Negative-mode polar metabolites in Xenopus tropicalis stage 41 tadpoles overexpressing wild-type or S160del human IMPDH2

Pools of whole stage 41 Xenopus tropicalis tadpoles were analysed by targeted HILIC LC-MS/MS in negative ion mode. They came from embryos injected at the two-cell stage with mRNA for wild-type human IMPDH2 or its gain-of-function S160del variant, and from uninjected clutch-mates. IMPDH2 controls entry of IMP into guanine nucleotide synthesis by converting it to XMP. Excess purines are broken down through xanthine to uric acid.

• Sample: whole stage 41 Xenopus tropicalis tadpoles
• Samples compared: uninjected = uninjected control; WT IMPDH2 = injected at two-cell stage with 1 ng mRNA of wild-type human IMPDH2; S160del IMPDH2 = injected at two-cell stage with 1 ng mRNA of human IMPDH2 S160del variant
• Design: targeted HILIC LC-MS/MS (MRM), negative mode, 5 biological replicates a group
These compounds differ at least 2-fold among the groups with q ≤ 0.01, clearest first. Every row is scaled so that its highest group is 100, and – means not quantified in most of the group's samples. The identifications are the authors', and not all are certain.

Uric acid: uninjected = 26, WT IMPDH2 = 17, S160del IMPDH2 = 100; Xanthine: uninjected = 47, WT IMPDH2 = 39, S160del IMPDH2 = 100; 2-Hydroxyisobutyric acid or 2-Hydroxybutyric acid: uninjected = 27, WT IMPDH2 = 29, S160del IMPDH2 = 100; N-Acetylaspartic acid: uninjected = 100, WT IMPDH2 = 89, S160del IMPDH2 = 38; 2-Oxoglutaric acid: uninjected = 49, WT IMPDH2 = 41, S160del IMPDH2 = 100; Xanthosine: uninjected = 47, WT IMPDH2 = 37, S160del IMPDH2 = 100; Phosphoserine: uninjected = 100, WT IMPDH2 = 62, S160del IMPDH2 = 33; UDP-Glucose: uninjected = 100, WT IMPDH2 = 98, S160del IMPDH2 = 40; Orotic acid: uninjected = 44, WT IMPDH2 = 50, S160del IMPDH2 = 100; N-Acetylglutamic acid: uninjected = 49, WT IMPDH2 = 55, S160del IMPDH2 = 100; Homogentisic acid: uninjected = 55, WT IMPDH2 = 47, S160del IMPDH2 = 100; Sorbitol: uninjected = 56, WT IMPDH2 = 46, S160del IMPDH2 = 100.

Uric acid, xanthine and xanthosine are highest in S160del tadpoles, in line with increased flux through XMP and onward purine turnover. Orotic acid, a pyrimidine precursor, is also highest in that group. Wild-type IMPDH2 tadpoles sit close to uninjected controls for these metabolites.